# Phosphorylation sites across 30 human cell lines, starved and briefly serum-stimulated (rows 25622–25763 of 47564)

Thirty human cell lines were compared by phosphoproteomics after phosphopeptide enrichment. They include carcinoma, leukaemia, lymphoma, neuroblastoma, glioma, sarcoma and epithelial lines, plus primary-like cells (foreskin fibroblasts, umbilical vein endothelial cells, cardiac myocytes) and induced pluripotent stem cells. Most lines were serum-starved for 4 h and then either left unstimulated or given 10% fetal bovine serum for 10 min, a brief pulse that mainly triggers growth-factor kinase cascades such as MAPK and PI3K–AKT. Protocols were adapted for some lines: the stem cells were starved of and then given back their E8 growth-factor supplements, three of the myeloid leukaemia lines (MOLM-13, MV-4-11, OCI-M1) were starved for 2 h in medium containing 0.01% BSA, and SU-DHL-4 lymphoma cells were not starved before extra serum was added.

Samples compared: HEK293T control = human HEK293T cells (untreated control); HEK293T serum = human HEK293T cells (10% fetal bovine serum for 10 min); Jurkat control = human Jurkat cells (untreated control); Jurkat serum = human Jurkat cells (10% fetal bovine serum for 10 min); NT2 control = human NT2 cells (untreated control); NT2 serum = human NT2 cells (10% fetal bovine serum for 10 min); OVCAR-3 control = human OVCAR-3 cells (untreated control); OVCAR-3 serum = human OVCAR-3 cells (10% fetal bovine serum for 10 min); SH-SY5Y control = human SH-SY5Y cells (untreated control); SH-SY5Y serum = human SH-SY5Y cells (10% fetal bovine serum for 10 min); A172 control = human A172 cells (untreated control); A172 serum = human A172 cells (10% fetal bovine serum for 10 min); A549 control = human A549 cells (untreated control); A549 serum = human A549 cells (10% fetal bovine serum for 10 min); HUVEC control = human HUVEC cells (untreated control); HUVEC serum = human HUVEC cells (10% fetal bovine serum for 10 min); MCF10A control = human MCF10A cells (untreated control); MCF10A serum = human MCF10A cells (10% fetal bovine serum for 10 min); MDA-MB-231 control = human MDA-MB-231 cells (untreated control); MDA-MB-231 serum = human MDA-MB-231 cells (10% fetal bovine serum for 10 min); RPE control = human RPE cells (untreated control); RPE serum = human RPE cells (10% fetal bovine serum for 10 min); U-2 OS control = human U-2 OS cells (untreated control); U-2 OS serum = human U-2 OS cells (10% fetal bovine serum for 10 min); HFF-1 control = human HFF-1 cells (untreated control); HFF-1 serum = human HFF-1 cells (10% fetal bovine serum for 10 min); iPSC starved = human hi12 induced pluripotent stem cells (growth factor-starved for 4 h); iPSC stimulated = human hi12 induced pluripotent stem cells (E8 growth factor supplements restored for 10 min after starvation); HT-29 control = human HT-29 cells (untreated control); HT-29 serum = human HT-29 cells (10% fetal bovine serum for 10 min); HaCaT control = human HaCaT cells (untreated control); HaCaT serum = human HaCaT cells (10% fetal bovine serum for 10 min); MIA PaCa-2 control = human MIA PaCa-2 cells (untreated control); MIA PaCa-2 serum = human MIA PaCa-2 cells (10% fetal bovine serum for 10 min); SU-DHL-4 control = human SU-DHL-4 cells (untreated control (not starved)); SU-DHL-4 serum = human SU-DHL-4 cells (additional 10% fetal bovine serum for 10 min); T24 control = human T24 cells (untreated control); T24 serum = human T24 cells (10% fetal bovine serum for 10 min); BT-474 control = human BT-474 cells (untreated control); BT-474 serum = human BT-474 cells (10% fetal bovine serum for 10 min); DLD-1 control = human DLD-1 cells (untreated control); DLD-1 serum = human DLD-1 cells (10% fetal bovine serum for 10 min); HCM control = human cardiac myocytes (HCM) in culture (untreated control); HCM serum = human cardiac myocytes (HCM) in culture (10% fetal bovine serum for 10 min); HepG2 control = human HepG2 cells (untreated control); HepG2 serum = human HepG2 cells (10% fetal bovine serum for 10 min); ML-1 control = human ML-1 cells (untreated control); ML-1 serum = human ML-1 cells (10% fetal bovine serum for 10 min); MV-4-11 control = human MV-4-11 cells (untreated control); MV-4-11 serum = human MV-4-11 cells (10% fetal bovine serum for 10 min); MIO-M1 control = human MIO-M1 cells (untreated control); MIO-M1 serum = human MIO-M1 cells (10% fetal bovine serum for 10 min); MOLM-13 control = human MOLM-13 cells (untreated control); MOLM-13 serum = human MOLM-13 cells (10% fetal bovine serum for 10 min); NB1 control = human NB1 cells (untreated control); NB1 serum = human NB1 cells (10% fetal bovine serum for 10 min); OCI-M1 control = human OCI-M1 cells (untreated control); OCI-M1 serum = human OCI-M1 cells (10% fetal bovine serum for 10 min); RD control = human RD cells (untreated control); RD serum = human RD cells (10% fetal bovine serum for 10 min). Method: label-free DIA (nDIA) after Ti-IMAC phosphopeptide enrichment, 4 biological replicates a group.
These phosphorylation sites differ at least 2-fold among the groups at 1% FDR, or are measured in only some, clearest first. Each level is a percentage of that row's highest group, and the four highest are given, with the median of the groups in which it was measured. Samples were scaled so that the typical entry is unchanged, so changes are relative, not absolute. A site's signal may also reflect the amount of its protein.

- UBL7 S230, Ubiquitin-like protein 7 [Q96S82]: U-2 OS serum (100), iPSC stimulated (28), MV-4-11 serum (28), OVCAR-3 serum (26), median of 28 (6)
- DOCK4 S1607, Dedicator of cytokinesis protein 4 [Q8N1I0]: HUVEC control (100), HUVEC serum (72), HepG2 serum (26), ML-1 control (26), median of 10 (20)
- PCYT2 T147, Ethanolamine-phosphate cytidylyltransferase [Q99447]: HepG2 control (100), HepG2 serum (93), OVCAR-3 control (4), HT-29 serum (3), median of 6 (3)
- EP300 S2315, Histone acetyltransferase p300 [Q09472]: NB1 control (100), MIA PaCa-2 control (95), ML-1 control (81), NB1 serum (76), median of 56 (25)
- NOTO S9, Homeobox protein notochord [A8MTQ0]: SU-DHL-4 control (100), SU-DHL-4 serum (71), HT-29 serum (57), HT-29 control (39), median of 14 (4)
- PLBD2 S467, Putative phospholipase B-like 2 [Q8NHP8]: HCM control (100), HCM serum (87), HUVEC serum (<1), HUVEC control (<1)
- SUPT5H T1034, Transcription elongation factor SPT5 [O00267]: OVCAR-3 control (100), OVCAR-3 serum (72), OCI-M1 control (45), OCI-M1 serum (41), median of 56 (19)
- COIL S487, Coilin [P38432]: MV-4-11 serum (100), MV-4-11 control (79), HaCaT serum (59), HepG2 serum (57), median of 10 (37)
- WDR59 S564, GATOR2 complex protein WDR59 [Q6PJI9]: HepG2 control (100), SU-DHL-4 control (99), HepG2 serum (99), SU-DHL-4 serum (86), median of 60 (41)
- ZSCAN18 S13, Zinc finger and SCAN domain-containing protein 18 [Q8TBC5]: MDA-MB-231 control (100), SH-SY5Y serum (96), BT-474 control (91), BT-474 serum (86), median of 22 (37)
- GOLGB1 S539, Golgin subfamily B member 1 [Q14789]: MIO-M1 serum (100), A172 control (81), MCF10A serum (71), A172 serum (67), median of 40 (25)
- CHD1L S888, Chromodomain-helicase-DNA-binding protein 1-like [Q86WJ1]: HaCaT serum (100), HaCaT control (40), HEK293T serum (12), HCM control (10), median of 10 (4)
- MAP3K20 S691, Mitogen-activated protein kinase kinase kinase 20 [Q9NYL2]: MV-4-11 serum (100), MV-4-11 control (91), DLD-1 control (76), DLD-1 serum (73), median of 20 (27)
- NDC80 S62, Kinetochore protein NDC80 homolog [O14777]: U-2 OS serum (100), T24 serum (72), U-2 OS control (71), OVCAR-3 control (65), median of 20 (23)
- NCOR1 S999, Nuclear receptor corepressor 1 [O75376]: SU-DHL-4 control (100), MV-4-11 serum (94), SU-DHL-4 serum (91), A549 serum (82), median of 60 (58)
- LDAF1 S21, Lipid droplet assembly factor 1 [Q96B96]: MCF10A serum (100), MCF10A control (93), ML-1 control (35), ML-1 serum (30), median of 14 (14)
- SETD5 S1144, Histone-lysine N-methyltransferase SETD5 [Q9C0A6]: NB1 control (100), NB1 serum (85), OVCAR-3 serum (73), BT-474 control (71), median of 36 (26)
- LRP6 S1444, Low-density lipoprotein receptor-related protein 6 [O75581]: NT2 control (100), NT2 serum (97), A549 control (78), U-2 OS serum (67), median of 32 (12)
- SEC16A Y1009, Protein transport protein Sec16A [O15027]: DLD-1 serum (100), HCM control (64), HFF-1 control (54), HCM serum (50), median of 28 (13)
- LRCH1 S551, Leucine-rich repeat and calponin homology domain-containing protein 1 [Q9Y2L9]: T24 control (100), SH-SY5Y serum (65), HEK293T control (45), DLD-1 control (44), median of 20 (29)
- DNPH1 S10, 5-hydroxymethyl-dUMP N-hydrolase [O43598]: MCF10A serum (100), HCM control (50), DLD-1 serum (43), HCM serum (42), median of 16 (25)
- MYO15B T1993, Unconventional myosin-XVB [Q96JP2]: A549 control (100), A549 serum (40), A172 serum (6), DLD-1 control (5), median of 8 (3)
- PDLIM5 Y251, PDZ and LIM domain protein 5 [Q96HC4]: HUVEC serum (100), HCM serum (51), HCM control (50), HUVEC control (28), median of 10 (23)
- NOL9 S84, Polynucleotide 5'-hydroxyl-kinase NOL9 [Q5SY16]: NT2 serum (100), A172 control (51), iPSC stimulated (47), SU-DHL-4 control (39), median of 20 (15)
- SRCAP S1172, Helicase SRCAP [Q6ZRS2]: OCI-M1 serum (100), MOLM-13 serum (84), OCI-M1 control (78), MOLM-13 control (60), median of 30 (9)
- SCAF4 S1004, SR-related and CTD-associated factor 4 [O95104]: OVCAR-3 serum (100), OVCAR-3 control (97), HEK293T serum (41), HEK293T control (33), median of 18 (6)
- MGA S277, MAX gene-associated protein [Q8IWI9]: SH-SY5Y control (100), HEK293T control (99), Jurkat control (95), NT2 control (80), median of 32 (26)
- TRIM37 S797, E3 ubiquitin-protein ligase TRIM37 [O94972]: BT-474 control (100), OVCAR-3 serum (82), BT-474 serum (78), Jurkat serum (70), median of 34 (20)
- BET1L S9, BET1-like protein [Q9NYM9]: HFF-1 control (100), HFF-1 serum (79), HT-29 control (77), HT-29 serum (72), median of 60 (37)
- SHKBP1 T682, SH3KBP1-binding protein 1 [Q8TBC3]: MV-4-11 serum (100), MV-4-11 control (94), Jurkat serum (34), MOLM-13 control (33), median of 18 (19)
- ZFYVE26 S1780, Zinc finger FYVE domain-containing protein 26 [Q68DK2]: HCM serum (100), HCM control (76), U-2 OS serum (48), MCF10A control (32), median of 14 (14)
- FAM131B S105, Protein FAM131B [Q86XD5]: A172 serum (100), NT2 control (98), A172 control (90), NT2 serum (82), median of 14 (29)
- MACF1 S814, Microtubule-actin cross-linking factor 1, isoforms 1/2/3/4/5 [Q9UPN3]: ML-1 serum (100), MCF10A control (98), ML-1 control (96), MCF10A serum (73), median of 26 (7)
- NRK S852, Nik-related protein kinase [Q7Z2Y5]: ML-1 serum (100), ML-1 control (30), BT-474 serum (27), iPSC stimulated (19), median of 14 (9)
- FLCN S62, Folliculin [Q8NFG4]: A172 control (100), A172 serum (99), MDA-MB-231 serum (79), MDA-MB-231 control (78), median of 60 (37)
- KHDRBS1 S150, KH domain-containing, RNA-binding, signal transduction-associated protein 1 [Q07666]: MIA PaCa-2 serum (100), MIA PaCa-2 control (59), U-2 OS serum (55), NT2 serum (44), median of 14 (19)
- CCP110 S170, Centriolar coiled-coil protein of 110 kDa [O43303]: SU-DHL-4 serum (100), SU-DHL-4 control (90), Jurkat control (55), HEK293T control (40), median of 18 (9)
- BCAS3 S877, BCAS3 microtubule associated cell migration factor [Q9H6U6]: T24 serum (100), HFF-1 control (94), HUVEC control (83), A172 serum (52), median of 28 (24)
- C6orf132 S1139, Uncharacterized protein C6orf132 [Q5T0Z8]: HaCaT control (100), HaCaT serum (81), BT-474 control (38), HT-29 control (10), median of 8 (2)
- CNTLN S12, Centlein [Q9NXG0]: HEK293T serum (100), HEK293T control (100), NT2 control (27), OVCAR-3 control (21), median of 28 (7)
- KRT18 T8, Keratin, type I cytoskeletal 18 [P05783]: OVCAR-3 serum (100), BT-474 serum (3), BT-474 control (3), OVCAR-3 control (<1)
- TMEM59 T303, Transmembrane protein 59 [Q9BXS4]: HT-29 control (100), HT-29 serum (53), HCM control (45), NT2 control (33), median of 10 (16)
- WASHC2A S1075, WASH complex subunit 2A [Q641Q2]: HCM serum (100), HFF-1 serum (86), T24 control (73), MDA-MB-231 serum (71), median of 60 (35)
- WWC2 S245, Protein WWC2 [Q6AWC2]: MDA-MB-231 serum (100), MDA-MB-231 control (94), HFF-1 control (71), HFF-1 serum (67), median of 22 (31)
- MYCN S156, N-myc proto-oncogene protein [P04198]: NB1 serum (100), NB1 control (100), NT2 control (42), NT2 serum (38), median of 8 (28)
- ZNF292 S1810, Zinc finger protein 292 [O60281]: MOLM-13 serum (100), OCI-M1 control (83), MOLM-13 control (77), SU-DHL-4 control (73), median of 28 (30)
- GBF1 S1319, Golgi-specific brefeldin A-resistance guanine nucleotide exchange factor 1 [Q92538]: RPE control (100), RPE serum (98), HFF-1 control (92), A172 serum (78), median of 60 (32)
- PARVG Y7, Gamma-parvin [Q9HBI0]: MOLM-13 serum (100), SU-DHL-4 serum (97), MV-4-11 serum (97), MOLM-13 control (93), median of 10 (63)
- ATAD2B S945, ATPase family AAA domain-containing protein 2B [Q9ULI0]: Jurkat serum (100), Jurkat control (93), MV-4-11 control (67), SH-SY5Y control (30), median of 10 (26)
- RBM10 S531, RNA-binding protein 10 [P98175]: HCM serum (100), U-2 OS serum (82), DLD-1 serum (78), HFF-1 serum (69), median of 60 (34)
- NHSL3 Y982, NHS-like protein 3 [Q9P206]: MIO-M1 serum (100), ML-1 serum (61), MCF10A control (47), HCM serum (39), median of 28 (21)
- KIF23 T738, Kinesin-like protein KIF23 [Q02241]: T24 control (100), DLD-1 serum (94), MIO-M1 control (90), DLD-1 control (83), median of 48 (48)
- NACAD S406, NAC-alpha domain-containing protein 1 [O15069]: A172 control (100), A172 serum (96), NB1 control (44), NB1 serum (38), median of 12 (14)
- PHF3 S204, PHD finger protein 3 [Q92576]: OCI-M1 control (100), OCI-M1 serum (95), DLD-1 serum (71), iPSC stimulated (67), median of 22 (35)
- TP53 T150, Cellular tumor antigen p53 [P04637]: MDA-MB-231 serum (100), MDA-MB-231 control (33), HT-29 control (18), RD control (4), median of 12 (2)
- DDX10 S7, Probable ATP-dependent RNA helicase DDX10 [Q13206]: OCI-M1 control (100), Jurkat control (93), OCI-M1 serum (92), Jurkat serum (92), median of 60 (47)
- PACS1 S528, Phosphofurin acidic cluster sorting protein 1 [Q6VY07]: A549 serum (100), MDA-MB-231 control (78), T24 serum (66), MDA-MB-231 serum (52), median of 20 (16)
- DGKQ S26, Diacylglycerol kinase theta [P52824]: A172 control (100), HUVEC control (52), A172 serum (48), A549 serum (43), median of 24 (20)
- S1PR2 S343, Sphingosine 1-phosphate receptor 2 [O95136]: HCM serum (100), HFF-1 serum (71), HCM control (34), SU-DHL-4 serum (30), median of 8 (27)
- PTDSS2 S16, Phosphatidylserine synthase 2 [Q9BVG9]: HUVEC control (100), HUVEC serum (95), HT-29 control (92), RPE control (89), median of 60 (48)
- ZMYM4 S122, Zinc finger MYM-type protein 4 [Q5VZL5]: NT2 serum (100), NT2 control (83), SH-SY5Y serum (83), HEK293T serum (72), median of 60 (37)
- SNRPD1 S59, Small nuclear ribonucleoprotein Sm D1 [P62314]: MOLM-13 serum (100), MOLM-13 control (76), SU-DHL-4 control (63), SU-DHL-4 serum (50), median of 12 (12)
- MGA S578, MAX gene-associated protein [Q8IWI9]: HEK293T control (100), MV-4-11 serum (70), MIA PaCa-2 control (53), MIA PaCa-2 serum (50), median of 20 (32)
- AMPH S268, Amphiphysin [P49418]: MIO-M1 serum (100), A172 control (100), MIO-M1 control (85), A172 serum (84), median of 12 (27)
- RBM39 S337, RNA-binding protein 39 [Q14498]: OCI-M1 serum (100), OCI-M1 control (96), Jurkat serum (79), iPSC stimulated (73), median of 38 (18)
- XRCC4 S256, DNA repair protein XRCC4 [Q13426]: SU-DHL-4 serum (100), MIA PaCa-2 control (80), MOLM-13 serum (72), HaCaT serum (70), median of 46 (23)
- MAST3 S921, Microtubule-associated serine/threonine-protein kinase 3 [O60307]: MV-4-11 serum (100), MV-4-11 control (98), SU-DHL-4 control (72), SU-DHL-4 serum (59), median of 36 (15)
- SCRIB S1448, Protein scribble homolog [Q14160]: MV-4-11 serum (100), MV-4-11 control (98), HT-29 serum (96), MCF10A serum (87), median of 60 (40)
- POGZ S1364, Pogo transposable element with ZNF domain [Q7Z3K3]: SU-DHL-4 control (100), SU-DHL-4 serum (85), SH-SY5Y control (83), SH-SY5Y serum (78), median of 60 (39)
- FOXC2 S36, Forkhead box protein C2 [Q99958]: RPE serum (100), RPE control (76), HUVEC serum (55), HUVEC control (52), median of 10 (45)
- ASXL2 S524, Putative Polycomb group protein ASXL2 [Q76L83]: HT-29 serum (100), SU-DHL-4 control (98), HT-29 control (98), MIA PaCa-2 serum (89), median of 58 (28)
- TNK1 T514, Non-receptor tyrosine-protein kinase TNK1 [Q13470]: HepG2 serum (100), HepG2 control (75), BT-474 control (54), OVCAR-3 serum (53), median of 20 (17)
- PRRC2B S222, Protein PRRC2B [Q5JSZ5]: NB1 control (100), BT-474 control (88), RD control (86), NB1 serum (74), median of 16 (22)
- SYNRG S752, Synergin gamma [Q9UMZ2]: U-2 OS serum (100), A549 serum (99), HCM serum (94), A172 serum (89), median of 60 (53)
- FLNB S2294, Filamin-B [O75369]: HUVEC serum (100), HUVEC control (98), MCF10A control (5), MDA-MB-231 serum (3), median of 14 (2)
- PABIR1 S270, PPP2R1A-PPP2R2A-interacting phosphatase regulator 1 [Q96E09]: HFF-1 control (100), MDA-MB-231 serum (89), MDA-MB-231 control (88), HFF-1 serum (81), median of 60 (51)
- BOD1L1 S2203, Biorientation of chromosomes in cell division protein 1-like 1 [Q8NFC6]: A549 control (100), A549 serum (82), SH-SY5Y serum (69), HepG2 control (68), median of 60 (39)
- RGPD8 Y795, RANBP2-like and GRIP domain-containing protein 8 [O14715]: HUVEC serum (100), OVCAR-3 control (92), OVCAR-3 serum (89), HaCaT control (38), median of 20 (17)
- GPN3 S49, GPN-loop GTPase 3 [Q9UHW5]: DLD-1 control (100), DLD-1 serum (90), Jurkat serum (87), MDA-MB-231 serum (86), median of 40 (49)
- SF3B1 S129, Splicing factor 3B subunit 1 [O75533]: HepG2 control (100), HepG2 serum (95), MCF10A control (94), HT-29 control (90), median of 60 (55)
- SERINC1 T347, Serine incorporator 1 [Q9NRX5]: NB1 serum (100), NB1 control (97), HUVEC serum (76), RPE serum (66), median of 20 (25)
- JMJD1C S501, Probable JmjC domain-containing histone demethylation protein 2C [Q15652]: HT-29 control (100), HT-29 serum (95), MIA PaCa-2 serum (68), SH-SY5Y control (67), median of 40 (15)
- COL1A1 S522, Collagen alpha-1(I) chain [P02452]: U-2 OS control (100), U-2 OS serum (58), A172 serum (22), A172 control (19), median of 14 (8)
- TANC1 T1587, Protein TANC1 [Q9C0D5]: MIO-M1 control (100), NB1 control (89), RD control (88), RD serum (69), median of 30 (17)
- ANKS3 S415, Ankyrin repeat and SAM domain-containing protein 3 [Q6ZW76]: HFF-1 control (100), HFF-1 serum (88), RPE serum (48), HCM control (14), median of 10 (5)
- NECTIN4 T491, Nectin-4 [Q96NY8]: BT-474 serum (100), BT-474 control (80), MCF10A serum (45), MCF10A control (43), median of 12 (9)
- ACTMAP S6, Actin maturation protease [Q5BKX5]: MV-4-11 control (100), MV-4-11 serum (97), Jurkat control (79), MOLM-13 control (73), median of 12 (59)
- SYNPO Y466, Synaptopodin [Q8N3V7]: HUVEC control (100), U-2 OS serum (87), HUVEC serum (87), ML-1 control (36), median of 10 (30)
- LGR5 S854, Leucine-rich repeat-containing G-protein coupled receptor 5 [O75473]: RD serum (100), RD control (83), HepG2 control (17), HepG2 serum (17), median of 6 (17)
- DOCK7 S1403, Dedicator of cytokinesis protein 7 [Q96N67]: HCM control (100), HepG2 control (41), HCM serum (34), HepG2 serum (31), median of 26 (9)
- METTL16 S297, RNA N(6)-adenosine-methyltransferase METTL16 [Q86W50]: iPSC stimulated (100), A549 serum (80), A549 control (55), OCI-M1 serum (45), median of 40 (8)
- ESPNL S635, Espin-like protein [Q6ZVH7]: HEK293T control (100), HEK293T serum (52), SU-DHL-4 control (33), SU-DHL-4 serum (29), median of 10 (3)
- SEPHS2 S109, Selenide, water dikinase 2 [Q99611]: HepG2 serum (100), MV-4-11 serum (97), MV-4-11 control (88), HepG2 control (78), median of 10 (61)
- GJA1 S344, Gap junction alpha-1 protein [P17302]: HCM control (100), HUVEC serum (23), HCM serum (19), HUVEC control (12), median of 10 (5)
- ZBTB21 S177, Zinc finger and BTB domain-containing protein 21 [Q9ULJ3]: BT-474 control (100), NB1 control (82), HEK293T control (66), NT2 control (64), median of 24 (39)
- ARHGAP39 S715, Rho GTPase-activating protein 39 [Q9C0H5]: MDA-MB-231 serum (100), NB1 control (38), NB1 serum (34), MIO-M1 serum (32), median of 14 (16)
- PBRM1 T28, Protein polybromo-1 [Q86U86]: iPSC starved (100), BT-474 control (47), iPSC stimulated (42), BT-474 serum (38), median of 24 (11)
- TTC7B S673, Tetratricopeptide repeat protein 7B [Q86TV6]: HEK293T control (100), HUVEC serum (50), A172 control (49), HEK293T serum (48), median of 32 (16)
- NUP133 S50, Nuclear pore complex protein Nup133 [Q8WUM0]: T24 control (100), HCM serum (95), U-2 OS serum (85), MOLM-13 serum (84), median of 60 (54)
- FBXL19 S301, F-box/LRR-repeat protein 19 [Q6PCT2]: SH-SY5Y control (100), HaCaT control (80), ML-1 control (79), ML-1 serum (72), median of 42 (32)
- FGD4 Y694, FYVE, RhoGEF and PH domain-containing protein 4 [Q96M96]: NB1 control (100), HUVEC serum (80), HepG2 serum (78), RPE control (64), median of 30 (13)
- NSD1 S1382, Histone-lysine N-methyltransferase, H3 lysine-36 specific [Q96L73]: iPSC stimulated (100), iPSC starved (51), MOLM-13 control (38), DLD-1 serum (38), median of 16 (30)
- ZNF687 S253, Zinc finger protein 687 [Q8N1G0]: MIA PaCa-2 serum (100), MCF10A control (90), HepG2 control (89), HepG2 serum (88), median of 56 (41)
- MAP4K4 S629, Mitogen-activated protein kinase kinase kinase kinase 4 [O95819]: SU-DHL-4 control (100), SU-DHL-4 serum (96), SH-SY5Y control (81), NT2 control (65), median of 40 (22)
- ZDHHC5 S307, Palmitoyltransferase ZDHHC5 [Q9C0B5]: A549 control (100), RPE serum (83), MDA-MB-231 control (69), U-2 OS control (69), median of 34 (12)
- CEP112 S195, Centrosomal protein of 112 kDa [Q8N8E3]: U-2 OS control (100), U-2 OS serum (96), Jurkat control (69), Jurkat serum (45), median of 24 (21)
- ATOSA S819, Atos homolog protein A [Q32MH5]: ML-1 control (100), BT-474 control (77), BT-474 serum (70), ML-1 serum (66), median of 16 (39)
- TNS1 S499, Tensin-1 [Q9HBL0]: HFF-1 serum (100), HFF-1 control (66), HCM serum (63), MIO-M1 serum (30), median of 10 (10)
- RPTOR S722, Regulatory-associated protein of mTOR [Q8N122]: HFF-1 control (100), HUVEC control (93), HCM control (88), HFF-1 serum (87), median of 60 (42)
- PARD3 S1245, Partitioning defective 3 homolog [Q8TEW0]: U-2 OS serum (100), U-2 OS control (83), MDA-MB-231 serum (61), SH-SY5Y serum (44), median of 8 (36)
- LRRC41 S155, Leucine-rich repeat-containing protein 41 [Q15345]: SH-SY5Y serum (100), SH-SY5Y control (93), OCI-M1 control (67), OCI-M1 serum (53), median of 24 (7)
- BCAS1 S399, Breast carcinoma-amplified sequence 1 [O75363]: BT-474 serum (100), BT-474 control (39), HT-29 control (<1), HT-29 serum (<1)
- CCDC6 S323, Coiled-coil domain-containing protein 6 [Q16204]: U-2 OS serum (100), OVCAR-3 serum (51), T24 serum (14), MCF10A serum (13), median of 28 (5)
- RIPOR2 S588, Rho family-interacting cell polarization regulator 2 [Q9Y4F9]: SU-DHL-4 serum (100), SU-DHL-4 control (90), RD serum (72), RD control (62), median of 14 (6)
- TJP2 S1182, Tight junction protein 2 [Q9UDY2]: T24 serum (100), T24 control (97), OVCAR-3 control (40), OVCAR-3 serum (31), median of 8 (16)
- ZNF518B S836, Zinc finger protein 518B [Q9C0D4]: OCI-M1 control (100), OCI-M1 serum (77), NT2 control (64), Jurkat serum (39), median of 16 (13)
- NDRG2 S346, Protein NDRG2 [Q9UN36]: MOLM-13 serum (100), RD control (90), ML-1 serum (54), ML-1 control (48), median of 8 (11)
- OSBPL7 S256, Oxysterol-binding protein-related protein 7 [Q9BZF2]: ML-1 control (100), ML-1 serum (87), MIO-M1 serum (55), HCM control (28), median of 16 (7)
- PCIF1 S30, mRNA (2'-O-methyladenosine-N(6)-)-methyltransferase [Q9H4Z3]: HT-29 serum (100), HT-29 control (94), HepG2 serum (89), HepG2 control (75), median of 60 (33)
- TNRC6A S1704, Trinucleotide repeat-containing gene 6A protein [Q8NDV7]: RD control (100), RD serum (92), DLD-1 serum (84), DLD-1 control (73), median of 28 (42)
- TSC22D1 S263, TSC22 domain family protein 1 [Q15714]: HCM serum (100), HCM control (74), MDA-MB-231 serum (42), MDA-MB-231 control (14), median of 8 (7)
- FASN T2215, Fatty acid synthase [P49327]: Jurkat serum (100), Jurkat control (66), OVCAR-3 serum (34), OVCAR-3 control (17), median of 8 (4)
- TMEM209 T123, Transmembrane protein 209 [Q96SK2]: MIA PaCa-2 control (100), MCF10A control (84), MOLM-13 control (61), HEK293T control (59), median of 22 (27)
- FANCA S1377, Fanconi anemia group A protein [O15360]: A549 control (100), A549 serum (68), SH-SY5Y control (61), DLD-1 serum (24), median of 18 (14)
- AHNAK T5364, Neuroblast differentiation-associated protein AHNAK [Q09666]: U-2 OS serum (100), MIO-M1 serum (38), MIO-M1 control (33), HCM serum (33), median of 14 (14)
- LPIN1 S106, Phosphatidate phosphatase LPIN1 [Q14693]: A172 serum (100), U-2 OS serum (69), RPE serum (65), MCF10A serum (41), median of 12 (22)
- SATB1 S284, DNA-binding protein SATB1 [Q01826]: MV-4-11 serum (100), MV-4-11 control (86), MOLM-13 control (8), MOLM-13 serum (7), median of 6 (7)
- TUBGCP2 S170, Gamma-tubulin complex component 2 [Q9BSJ2]: HEK293T serum (100), HEK293T control (82), MIA PaCa-2 control (60), MIA PaCa-2 serum (47), median of 22 (15)
- AARSD1 S174, Alanyl-tRNA editing protein Aarsd1 [Q9BTE6]: OCI-M1 serum (100), OCI-M1 control (89), MOLM-13 control (87), MOLM-13 serum (73), median of 32 (17)
- APBB2 S228, Amyloid beta precursor protein binding family B member 2 [Q92870]: U-2 OS serum (100), U-2 OS control (87), A172 control (53), ML-1 serum (43), median of 14 (34)
- VCL S439, Vinculin [P18206]: iPSC starved (100), iPSC stimulated (92), HFF-1 control (44), HFF-1 serum (30), median of 26 (13)
- MISP T164, Mitotic interactor and substrate of PLK1 [Q8IVT2]: A549 control (100), HaCaT control (93), DLD-1 serum (93), DLD-1 control (86), median of 18 (17)
- SGO2 S1032, Shugoshin 2 [Q562F6]: Jurkat serum (100), RD serum (100), RD control (84), OCI-M1 serum (68), median of 36 (27)
- VIM Y38, Vimentin [P08670]: NT2 control (100), HCM control (95), HCM serum (74), NT2 serum (71), median of 14 (8)
- S100A16 S2, Protein S100-A16 [Q96FQ6]: HaCaT control (100), HaCaT serum (83), MCF10A control (55), MCF10A serum (49), median of 10 (9)
- PPM1J S66, Protein phosphatase 1J [Q5JR12]: iPSC starved (100), iPSC stimulated (93), NT2 control (77), NT2 serum (71), median of 10 (43)
- ZC3H13 S77, Zinc finger CCCH domain-containing protein 13 [Q5T200]: SU-DHL-4 control (100), SU-DHL-4 serum (86), T24 control (56), HT-29 serum (55), median of 60 (29)
- SVIL S253, Supervillin [O95425]: HCM serum (100), HCM control (87), RPE serum (3), RPE control (3), median of 6 (3)
- ARHGAP11A T508, Rho GTPase-activating protein 11A [Q6P4F7]: Jurkat control (100), SH-SY5Y control (88), MIA PaCa-2 control (80), T24 serum (75), median of 22 (32)
- RNF123 S675, E3 ubiquitin-protein ligase RNF123 [Q5XPI4]: HFF-1 control (100), RPE control (73), HUVEC control (70), MCF10A control (69), median of 60 (32)
- ZNF280D S806, Zinc finger protein 280D [Q6N043]: ML-1 serum (100), ML-1 control (99), OCI-M1 control (82), OCI-M1 serum (80), median of 28 (14)
- CYLD S422, Ubiquitin carboxyl-terminal hydrolase CYLD [Q9NQC7]: ML-1 serum (100), MCF10A serum (88), T24 serum (70), ML-1 control (57), median of 30 (12)